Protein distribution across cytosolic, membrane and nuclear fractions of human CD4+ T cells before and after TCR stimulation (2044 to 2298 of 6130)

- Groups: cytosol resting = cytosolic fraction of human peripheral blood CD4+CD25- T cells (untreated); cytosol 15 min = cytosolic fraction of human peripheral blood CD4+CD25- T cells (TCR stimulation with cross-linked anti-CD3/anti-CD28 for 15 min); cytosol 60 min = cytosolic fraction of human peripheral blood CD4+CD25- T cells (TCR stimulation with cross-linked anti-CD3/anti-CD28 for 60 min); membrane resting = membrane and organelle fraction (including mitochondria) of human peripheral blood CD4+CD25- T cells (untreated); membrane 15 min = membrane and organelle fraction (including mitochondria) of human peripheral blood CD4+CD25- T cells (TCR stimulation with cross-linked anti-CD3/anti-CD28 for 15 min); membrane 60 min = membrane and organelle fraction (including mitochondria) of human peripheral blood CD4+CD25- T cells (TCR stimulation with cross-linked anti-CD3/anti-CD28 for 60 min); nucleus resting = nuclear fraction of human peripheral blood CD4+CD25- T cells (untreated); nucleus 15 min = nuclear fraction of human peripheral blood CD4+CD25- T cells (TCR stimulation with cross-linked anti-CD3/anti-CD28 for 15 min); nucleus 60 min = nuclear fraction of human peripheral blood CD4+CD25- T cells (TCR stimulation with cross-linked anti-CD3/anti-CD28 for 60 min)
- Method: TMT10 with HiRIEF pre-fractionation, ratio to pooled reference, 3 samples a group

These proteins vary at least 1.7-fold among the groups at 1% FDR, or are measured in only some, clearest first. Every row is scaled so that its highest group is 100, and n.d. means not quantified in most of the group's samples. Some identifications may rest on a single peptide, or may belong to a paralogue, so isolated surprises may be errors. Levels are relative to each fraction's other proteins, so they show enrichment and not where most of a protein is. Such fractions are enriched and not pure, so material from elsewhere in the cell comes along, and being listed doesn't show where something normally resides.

gene,protein name,cytosol resting,cytosol 15 min,cytosol 60 min,membrane resting,membrane 15 min,membrane 60 min,nucleus resting,nucleus 15 min,nucleus 60 min
ACP1,Low molecular weight phosphotyrosine protein phosphatase,98,100,97,31,30,28,20,17,25
HMG20A,High mobility group protein 20A,15,14,15,14,16,14,71,78,100
SETD3,Actin-histidine N-methyltransferase,94,100,94,35,36,30,24,25,25
MICAL1,[F-actin]-monooxygenase MICAL1,99,100,95,32,32,26,29,29,32
PARL,"Presenilin-associated rhomboid-like protein, mitochondrial",17,15,17,97,83,100,43,43,47
HERPUD2,Homocysteine-responsive endoplasmic reticulum-resident ubiquitin-like domain member 2 protein,14,17,15,87,96,100,34,33,18
ZNF134,Zinc finger protein 134,19,17,19,23,30,30,76,71,100
MAP3K3,mitogen-activated protein kinase kinase kinase 3,97,100,98,25,26,21,22,21,18
LZTFL1,leucine zipper transcription factor like 1,100,97,93,23,24,21,17,17,19
SBDS,Ribosome maturation protein SBDS,97,100,98,39,40,33,25,26,31
HSP90B1,Endoplasmin,27,27,27,88,86,100,39,38,32
PFDN5,Prefoldin subunit 5,95,100,89,27,27,20,20,18,26
LPP,Lipoma-preferred partner,100,96,94,29,27,24,23,26,31
DFFA,DNA fragmentation factor subunit alpha,100,98,96,47,52,48,29,27,32
NAGK,N-acetyl-D-glucosamine kinase,100,91,92,28,27,23,26,25,33
COMMD4,COMM domain-containing protein 4,93,100,94,29,28,25,29,26,32
FOXP1,Forkhead box protein P1,17,19,18,79,88,97,83,91,100
AIP,AH receptor-interacting protein,98,97,100,35,36,32,27,28,32
RASSF5,Ras association domain-containing protein 5,98,100,98,33,32,29,34,30,30
PIK3CA,"Phosphatidylinositol 4,5-bisphosphate 3-kinase catalytic subunit alpha isoform",94,100,94,29,28,28,18,17,19
VPS18,Vacuolar protein sorting-associated protein 18 homolog,94,100,93,44,41,39,25,28,25
ACSL1,acyl-CoA synthetase long-chain family member 1,23,22,23,92,88,100,39,39,37
CCDC58,coiled-coil domain containing 58,13,15,14,90,88,100,28,28,16
HYPK,Huntingtin-interacting protein K,96,100,95,31,34,24,24,21,23
OTULINL,Inactive ubiquitin thioesterase OTULINL,15,13,11,90,71,100,37,43,34
L2HGDH,"L-2-hydroxyglutarate dehydrogenase, mitochondrial",21,20,23,94,100,100,36,41,29
FASTKD1,"FAST kinase domain-containing protein 1, mitochondrial",13,15,18,82,95,100,49,46,39
TMEM192,Transmembrane protein 192,21,24,25,87,81,100,34,41,30
PSME2,Proteasome activator complex subunit 2,95,100,92,35,38,32,30,26,35
UBE2K,Ubiquitin-conjugating enzyme E2 K,98,100,92,30,30,24,27,24,34
GIMAP4,GTPase IMAP family member 4,100,99,100,32,32,28,29,29,35
ALDH6A1,"Methylmalonate-semialdehyde/malonate-semialdehyde dehydrogenase [acylating], mitochondrial",24,23,24,100,98,100,40,45,38
ABCC1,Multidrug resistance-associated protein 1,22,23,25,89,80,100,46,47,45
HACL1,2-hydroxyacyl-CoA lyase 1,25,19,20,100,94,94,40,43,35
SGPP1,Sphingosine-1-phosphate phosphatase 1,21,18,21,88,82,100,35,45,28
FRG1,Protein FRG1,20,20,22,23,25,24,70,73,100
NEDD8-MDP1,NEDD8-MDP1 readthrough,98,100,89,23,24,17,14,16,17
NDUFB10,NADH dehydrogenase [ubiquinone] 1 beta subcomplex subunit 10,25,25,22,94,90,100,43,48,37
SUPV3L1,"ATP-dependent RNA helicase SUPV3L1, mitochondrial",22,21,22,89,81,100,90,81,86
SLC25A20,Mitochondrial carnitine/acylcarnitine carrier protein,26,27,27,93,87,100,49,46,36
PI16,Peptidase inhibitor 16,22,23,25,98,95,100,47,39,27
PCCA,"Propionyl-CoA carboxylase alpha chain, mitochondrial",23,27,25,97,93,100,42,42,33
MOB2,MOB kinase activator 2,96,95,100,30,31,26,31,32,38
TXNRD1,thioredoxin reductase 1,98,96,100,32,32,27,23,25,27
FN3KRP,Ketosamine-3-kinase,92,100,94,26,27,22,31,25,37
SF3B4,Splicing factor 3B subunit 4,20,22,20,49,50,55,97,89,100
UTP23,rRNA-processing protein UTP23 homolog,22,23,23,47,44,49,88,81,100
TFIP11,Tuftelin-interacting protein 11,23,23,23,35,37,40,83,73,100
MIA3,Transport and Golgi organization protein 1 homolog,28,25,24,98,91,100,39,43,35
TOLLIP,Toll-interacting protein,100,94,94,34,30,26,21,22,20
GMPPB,Mannose-1-phosphate guanylyltransferase catalytic subunit beta,94,100,93,30,32,27,27,25,37
CD5,T-cell surface glycoprotein CD5,26,24,27,96,92,100,45,46,38
CHMP7,Charged multivesicular body protein 7,100,100,100,33,33,30,29,23,27
HSPA5,Endoplasmic reticulum chaperone BiP,26,26,24,91,93,100,40,35,32
BTAF1,TATA-binding protein-associated factor 172,26,26,26,23,24,23,79,68,100
COMMD3-BMI1,COMMD3-BMI1 readthrough,15,14,16,19,20,21,82,91,100
TBK1,Serine/threonine-protein kinase TBK1,98,100,94,32,34,28,29,25,28
CDC16,Cell division cycle protein 16 homolog,47,46,47,23,23,20,79,61,100
GIMAP1-GIMAP5,GIMAP1-GIMAP5 readthrough,24,26,24,86,84,100,35,39,32
ATXN7L3,Ataxin-7-like protein 3,21,22,22,29,28,32,81,76,100
MAPK14,Mitogen-activated protein kinase 14,66,57,100,12,19,11,22,37,17
KAT8,Histone acetyltransferase KAT8,36,36,36,22,23,23,84,81,100
KLC4,Kinesin light chain 4,97,100,97,30,28,24,27,26,37
ARID3B,AT-rich interactive domain-containing protein 3B,18,19,20,30,31,37,77,91,100
MED13L,Mediator of RNA polymerase II transcription subunit 13-like,18,14,15,57,55,59,91,71,100
MVK,mevalonate kinase,96,98,100,23,23,17,19,19,22
ACTR5,Actin-related protein 5,30,31,32,18,19,18,79,80,100
DENR,Density-regulated protein,100,99,96,41,41,32,23,25,27
ATP5F1B,"ATP synthase F(1) complex subunit beta, mitochondrial",25,25,25,100,93,98,41,40,33
SEPTIN1,Septin-1,97,100,98,32,31,28,28,27,34
GRK2,Beta-adrenergic receptor kinase 1,95,97,100,36,34,32,27,31,35
SHMT1,"Serine hydroxymethyltransferase, cytosolic",87,89,100,29,28,22,16,17,22
RALA,Ras-related protein Ral-A,24,24,22,100,90,100,44,46,40
NMRAL1,NmrA-like family domain-containing protein 1,83,88,100,26,22,17,18,18,20
TANK,TRAF family member-associated NF-kappa-B activator,94,100,99,33,33,32,28,24,26
MMAA,methylmalonic aciduria (cobalamin deficiency) cblA type,19,21,21,94,82,100,50,50,47
ACADS,"Short-chain specific acyl-CoA dehydrogenase, mitochondrial",22,22,23,100,88,98,38,40,37
WFS1,Wolframin,20,22,22,87,98,100,75,62,70
NUDT3,Diphosphoinositol polyphosphate phosphohydrolase 1,98,91,100,23,20,18,17,15,23
SRM,Spermidine synthase,100,99,98,23,26,19,22,21,25
JAGN1,jagunal homolog 1,11,11,10,90,79,100,25,34,21
MAGOH,Protein mago nashi homolog,39,40,41,23,23,22,75,73,100
MICU1,"Calcium uptake protein 1, mitochondrial",27,27,27,88,85,99,93,83,100
USP25,Ubiquitin carboxyl-terminal hydrolase 25,100,100,95,34,35,31,30,25,32
PNPT1,"Polyribonucleotide nucleotidyltransferase 1, mitochondrial",27,26,27,95,90,100,41,47,38
ABI1,abl interactor 1,97,100,97,39,38,36,26,28,33
LAMTOR4,"late endosomal/lysosomal adaptor, MAPK and MTOR activator 4",21,25,24,79,79,87,97,98,100
SOAT1,sterol O-acyltransferase 1,13,10,12,83,85,100,40,46,34
PREX1,"Phosphatidylinositol 3,4,5-trisphosphate-dependent Rac exchanger 1 protein",98,93,100,34,33,30,28,31,37
UQCRC1,"Cytochrome b-c1 complex subunit 1, mitochondrial",23,25,23,92,89,100,38,41,29
TARDBP,TAR DNA-binding protein 43,22,22,23,49,49,54,89,81,100
XIAP,E3 ubiquitin-protein ligase XIAP,100,95,100,37,35,33,28,25,33
PFDN2,Prefoldin subunit 2,94,100,97,30,30,23,23,25,27
WIPI2,WD repeat domain phosphoinositide-interacting protein 2,84,90,100,47,41,45,26,27,24
DPY19L1,dpy-19 like 1 (C. elegans),22,22,20,86,83,100,56,56,53
RPS6KA1,Ribosomal protein S6 kinase alpha-1,100,100,96,33,31,26,28,28,31
ACYP1,Acylphosphatase-1,93,96,100,26,25,21,18,20,15
TTC4,Tetratricopeptide repeat protein 4,99,96,100,44,41,39,26,31,31
PLEKHO2,Pleckstrin homology domain-containing family O member 2,98,100,99,40,40,37,28,30,32
FTO,Alpha-ketoglutarate-dependent dioxygenase FTO,100,100,92,40,40,38,28,28,33
PIK3R1,Phosphatidylinositol 3-kinase regulatory subunit alpha,100,98,100,30,31,27,22,25,30
PMPCA,Mitochondrial-processing peptidase subunit alpha,21,21,24,100,89,92,38,40,30
RAN,GTP-binding nuclear protein Ran,100,98,98,32,32,26,42,40,54
ZDHHC3,Palmitoyltransferase ZDHHC3,23,24,26,83,93,100,42,47,38
RNF121,E3 ubiquitin ligase RNF121,24,20,21,80,100,86,68,60,75
GLG1,Golgi apparatus protein 1,28,25,27,100,95,99,45,44,38
METTL9,methyltransferase like 9,11,13,13,92,84,100,33,35,25
MRPL50,Large ribosomal subunit protein mL50,21,20,25,88,90,100,50,49,44
MOB3A,MOB kinase activator 3A,98,100,98,28,27,20,22,27,35
PRKAB1,5'-AMP-activated protein kinase subunit beta-1,95,93,100,39,36,36,20,27,21
MLLT3,Protein AF-9,19,18,20,31,34,39,83,75,100
SERGEF,Secretion-regulating guanine nucleotide exchange factor,93,100,92,29,26,18,16,19,19
BLOC1S3,Biogenesis of lysosome-related organelles complex 1 subunit 3,100,99,99,54,54,49,29,27,32
CALR,Calreticulin,22,21,21,87,86,100,33,31,24
IRF3,Interferon regulatory factor 3,92,96,100,25,25,19,13,17,13
ELOVL5,Very long chain fatty acid elongase 5,13,12,14,92,84,100,35,31,27
TERF2IP,Telomeric repeat-binding factor 2-interacting protein 1,26,26,24,23,23,25,82,85,100
EIF3A,Eukaryotic translation initiation factor 3 subunit A,95,100,95,32,33,28,29,26,33
SIGMAR1,Sigma non-opioid intracellular receptor 1,28,27,25,92,91,100,42,41,32
MAIP1,"m-AAA protease-interacting protein 1, mitochondrial",11,12,10,84,74,100,33,44,31
DARS2,"aspartyl-tRNA synthetase 2, mitochondrial",21,21,21,96,88,100,53,51,47
TBCEL,Tubulin-specific chaperone cofactor E-like protein,97,100,98,35,32,26,26,22,27
NDUFB6,NADH dehydrogenase [ubiquinone] 1 beta subcomplex subunit 6,29,25,22,88,88,100,45,42,36
SNRPB,Small nuclear ribonucleoprotein-associated proteins B and B',22,22,22,38,37,41,79,74,100
MCU,"Calcium uniporter protein, mitochondrial",18,19,19,88,92,100,44,40,36
IDH3A,isocitrate dehydrogenase 3 (NAD(+)) alpha,10,11,9,100,70,64,34,42,54
RBM39,RNA-binding protein 39,19,18,18,29,30,33,81,79,100
TPP2,tripeptidyl peptidase 2,91,100,94,25,24,19,19,23,32
MRPL46,Large ribosomal subunit protein mL46,15,16,14,83,86,100,47,51,47
ENSP00000440219.1,,15,13,14,100,94,98,28,37,14
DPM1,Dolichol-phosphate mannosyltransferase subunit 1,20,19,20,100,84,91,48,54,51
SEPW1,"selenoprotein W, 1",89,100,89,39,36,33,19,21,20
CBLL1,E3 ubiquitin-protein ligase Hakai,22,22,14,29,33,33,96,76,100
RHEB,GTP-binding protein Rheb,97,100,95,37,33,32,29,25,34
TMBIM1,transmembrane BAX inhibitor motif containing 1,23,25,23,95,92,100,51,47,40
NUP54,Nucleoporin p54,17,18,18,15,17,16,96,80,100
ABHD12,Lysophosphatidylserine lipase ABHD12,20,14,15,93,94,100,51,47,36
SIRT7,NAD-dependent protein deacetylase sirtuin-7,10,14,10,13,13,14,53,67,100
WDR4,tRNA (guanine-N(7)-)-methyltransferase non-catalytic subunit WDR4,100,99,99,50,53,53,27,32,22
LACTB2,Endoribonuclease LACTB2,100,98,99,71,68,67,36,28,26
DRG2,Developmentally-regulated GTP-binding protein 2,100,94,92,27,28,23,23,24,30
PPIF,"Peptidyl-prolyl cis-trans isomerase F, mitochondrial",23,22,21,90,88,100,48,46,44
NOP16,Nucleolar protein 16,24,22,25,46,47,50,96,78,100
SPATA20,spermatogenesis associated 20,20,20,20,99,90,100,45,45,31
ATXN2L,Ataxin-2-like protein,96,94,100,36,37,32,25,29,32
GLUD1,"Glutamate dehydrogenase 1, mitochondrial",26,27,26,93,87,100,40,36,32
RFC1,Replication factor C subunit 1,25,25,25,60,57,66,86,85,100
MED12,Mediator of RNA polymerase II transcription subunit 12,22,21,22,50,50,58,87,74,100
CUL3,Cullin-3,100,99,99,39,39,38,31,30,37
RRBP1,Ribosome-binding protein 1,22,22,23,90,90,100,82,75,84
LRRC47,Leucine-rich repeat-containing protein 47,99,100,100,34,33,29,27,27,31
CUL2,Cullin-2,99,99,100,41,39,37,32,30,33
NDUFS8,"NADH dehydrogenase [ubiquinone] iron-sulfur protein 8, mitochondrial",14,14,15,88,87,100,34,35,23
ARHGEF7,Rho guanine nucleotide exchange factor 7,93,100,93,43,44,40,27,28,27
CCL5,C-C motif chemokine ligand 5,18,19,17,50,51,48,100,70,93
RPS4X,"Small ribosomal subunit protein eS4, X isoform",94,100,87,28,27,23,32,31,41
P4HB,Protein disulfide-isomerase,26,26,25,92,89,100,37,34,29
PCCB,"Propionyl-CoA carboxylase beta chain, mitochondrial",23,24,26,90,89,100,35,37,26
SNRPF,Small nuclear ribonucleoprotein F,19,18,18,42,42,42,85,72,100
MRPS9,Small ribosomal subunit protein uS9m,25,25,26,90,87,100,49,54,46
PTPRE,Receptor-type tyrosine-protein phosphatase epsilon,98,93,100,31,27,24,23,32,30
ERCC3,General transcription and DNA repair factor IIH helicase/translocase subunit XPB,21,22,22,32,30,31,75,66,100
EIF4A3,eukaryotic translation initiation factor 4A3,25,25,24,21,22,23,81,73,100
LGALS1,Galectin-1,100,98,94,41,40,35,33,29,36
ELMOD2,ELMO domain containing 2,20,21,21,90,89,100,41,40,36
MAP2K4,Dual specificity mitogen-activated protein kinase kinase 4,95,96,100,29,27,23,24,26,33
CSTF2,Cleavage stimulation factor subunit 2,17,17,17,28,30,29,88,92,100
STAT2,Signal transducer and activator of transcription 2,95,86,100,31,32,25,23,28,24
MRPL37,Large ribosomal subunit protein mL37,24,27,28,93,93,100,54,53,46
TUBA4B,Tubulin-like protein alpha-4B,100,98,98,21,22,19,26,22,23
ZNF330,Zinc finger protein 330,97,100,91,29,27,21,24,22,27
TRABD,TraB domain-containing protein,24,24,25,92,86,100,37,41,28
WDR1,WD repeat domain 1,100,99,98,31,29,25,27,31,34
NARS2,Asparaginyl-tRNA synthetase,27,25,28,100,92,99,42,43,29
NDUFA8,NADH dehydrogenase [ubiquinone] 1 alpha subcomplex subunit 8,30,28,28,94,91,100,52,47,47
ITGB1,Integrin beta-1,30,31,31,95,91,100,45,46,41
TUBB4B,Tubulin beta-4B chain,96,92,100,22,23,17,15,19,27
PHF5A,PHD finger-like domain-containing protein 5A,24,23,23,59,58,61,100,73,89
BCKDHB,"2-oxoisovalerate dehydrogenase subunit beta, mitochondrial",23,23,24,100,97,92,49,48,41
RBMX2,"RNA-binding motif protein, X-linked 2",20,19,20,20,19,21,63,74,100
IFIT1,Antiviral innate immune response effector IFIT1,92,100,94,31,32,23,28,29,34
DDX31,DEAD-box helicase 31,17,19,17,24,24,25,93,79,100
RAD18,E3 ubiquitin-protein ligase RAD18,13,17,12,13,19,16,64,75,100
NCBP1,Nuclear cap-binding protein subunit 1,25,24,26,47,47,52,99,86,100
APOBEC3C,DNA dC->dU-editing enzyme APOBEC-3C,40,39,37,21,22,21,75,59,100
PSMA6,Proteasome subunit alpha type-6,98,97,100,51,49,42,26,26,28
SLC35F6,Solute carrier family 35 member F6,12,16,14,86,91,100,32,29,15
GALK1,Galactokinase,96,95,100,31,29,26,30,31,33
DCTN2,Dynactin subunit 2,96,100,97,34,33,30,34,29,39
ISOC1,Isochorismatase domain-containing protein 1,94,100,100,38,37,31,27,27,25
NSMCE2,"NSE2/MMS21 homolog, SMC5-SMC6 complex SUMO ligase",16,15,14,24,21,26,100,88,86
DGAT1,Diacylglycerol O-acyltransferase 1,23,25,19,91,89,100,63,48,55
ISOC2,Isochorismatase domain-containing protein 2,10,16,15,100,72,92,31,32,24
STRN4,Striatin-4,21,20,18,33,35,37,97,83,100
POTEF,POTE ankyrin domain family member F,100,88,85,24,26,23,34,29,33
RRM1,Ribonucleoside-diphosphate reductase large subunit,93,100,98,26,25,20,20,28,27
EPS15L1,Epidermal growth factor receptor substrate 15-like 1,100,99,97,57,57,55,32,31,29
SEPHS1,"Selenide, water dikinase 1",23,29,38,9,11,8,68,53,100
STX8,Syntaxin-8,27,25,23,95,88,100,47,48,36
RPS27,ribosomal protein S27,72,68,100,29,31,26,28,27,35
MTHFD1L,methylenetetrahydrofolate dehydrogenase (NADP+ dependent) 1-like,19,19,20,88,83,100,44,47,44
DPP9,Dipeptidyl peptidase 9,95,97,100,34,35,30,28,28,33
TFG,Protein TFG,91,96,100,31,33,27,25,23,27
CERT1,Ceramide transfer protein,89,99,100,36,32,33,23,23,27
ARHGAP35,Rho GTPase activating protein 35,95,100,96,33,35,27,25,27,32
SLC25A40,Mitochondrial glutathione transporter SLC25A40,21,21,19,91,71,100,45,44,33
NANS,N-acetylneuraminate-9-phosphate synthase,95,97,100,34,36,33,29,25,32
NT5C3A,"5'-nucleotidase, cytosolic IIIA",100,100,95,40,42,40,27,26,28
NSFL1C,NSFL1 cofactor p47,98,100,96,33,33,29,26,25,32
ACOX1,Peroxisomal acyl-coenzyme A oxidase 1,17,18,19,98,94,100,38,38,29
SLC6A6,Sodium- and chloride-dependent taurine transporter,12,12,13,92,80,100,36,50,34
MED14,Mediator of RNA polymerase II transcription subunit 14,23,23,19,35,35,34,87,75,100
PBX2,Pre-B-cell leukemia transcription factor 2,18,16,16,27,27,30,93,84,100
PLPP6,Polyisoprenoid diphosphate/phosphate phosphohydrolase PLPP6,14,16,17,99,91,100,59,51,47
MNT,Max-binding protein MNT,17,18,17,39,36,40,84,100,85
NDUFB8,"NADH dehydrogenase [ubiquinone] 1 beta subcomplex subunit 8, mitochondrial",26,24,23,100,80,95,50,50,39
MED16,Mediator of RNA polymerase II transcription subunit 16,19,20,20,41,42,45,76,81,100
RIPK2,Receptor-interacting serine/threonine-protein kinase 2,98,100,98,35,38,34,25,32,27
MRM3,"rRNA methyltransferase 3, mitochondrial",21,19,23,45,44,49,85,80,100
KAT14,Cysteine-rich protein 2-binding protein,15,15,15,16,17,16,95,63,100
IKBKG,NF-kappa-B essential modulator,97,100,100,30,27,23,24,21,30
GSPT1,Eukaryotic peptide chain release factor GTP-binding subunit ERF3A,100,100,97,33,32,27,34,33,42
MTO1,"5-taurinomethyluridine-[tRNA] synthase subunit MTO1, mitochondrial",23,27,25,88,82,100,43,48,38
SPOUT1,28S rRNA (uridine-N(3))-methyltransferase,15,11,14,15,17,16,94,76,100
EIF3C,Eukaryotic translation initiation factor 3 subunit C,97,100,95,33,34,28,33,32,41
TBC1D2B,TBC1 domain family member 2B,95,93,100,50,46,45,24,23,24
ACTR10,Actin-related protein 10,95,95,100,31,32,28,27,28,36
GDE1,Glycerophosphodiester phosphodiesterase 1,18,18,16,100,87,96,51,43,37
RPS6,Small ribosomal subunit protein eS6,97,99,100,34,33,30,32,27,35
ZPR1,Zinc finger protein ZPR1,100,98,95,32,32,28,26,25,25
PPP6R1,Serine/threonine-protein phosphatase 6 regulatory subunit 1,100,99,100,26,24,20,23,20,32
STK39,STE20/SPS1-related proline-alanine-rich protein kinase,92,100,94,25,24,18,24,22,25
DYNC1LI2,Cytoplasmic dynein 1 light intermediate chain 2,100,98,90,31,32,27,28,26,32
NUB1,NEDD8 ultimate buster 1,100,100,97,36,38,35,21,23,22
CDKN1B,Cyclin-dependent kinase inhibitor 1B,94,100,95,35,35,31,31,26,32
MRPL55,Large ribosomal subunit protein mL55,26,23,23,91,76,100,49,47,39
ADISSP,Adipose-secreted signaling protein,89,94,100,36,34,30,31,29,33
EIF4E3,Eukaryotic translation initiation factor 4E type 3,100,94,98,25,24,18,16,18,27
MRPS18B,Small ribosomal subunit protein mS40,26,19,18,83,79,100,38,35,23
TNFAIP8,Tumor necrosis factor alpha-induced protein 8,100,98,99,53,48,51,23,27,21
PNPLA6,patatin like phospholipase domain containing 6,23,21,23,98,97,100,65,61,54
CCT3,T-complex protein 1 subunit gamma,98,100,99,39,38,33,29,29,35
SMAD2,SMAD family member 2,96,97,100,33,32,30,19,22,16
MAP4K2,Mitogen-activated protein kinase kinase kinase kinase 2,89,96,100,41,40,34,27,27,25
CLIP1,CAP-Gly domain-containing linker protein 1,100,98,98,30,30,26,39,36,46
EZR,Ezrin,96,100,94,39,39,33,29,27,35
RPS24,ribosomal protein S24,98,100,98,30,31,25,37,33,43
GLO1,Lactoylglutathione lyase,96,100,99,31,33,25,29,27,28
SMAP1,Stromal membrane-associated protein 1,95,100,98,32,32,28,25,25,23
TMEM33,transmembrane protein 33,21,25,21,91,85,100,38,41,37
NFYB,nuclear transcription factor Y subunit beta,16,18,17,24,21,24,69,100,98
FOXN3,Forkhead box protein N3,14,13,14,23,23,24,89,74,100
ALDH1B1,"Aldehyde dehydrogenase X, mitochondrial",22,24,22,100,97,90,47,40,34
OAS2,2'-5'-oligoadenylate synthase 2,98,100,96,47,45,43,30,30,31
TAF8,Transcription initiation factor TFIID subunit 8,21,20,17,18,20,18,76,77,100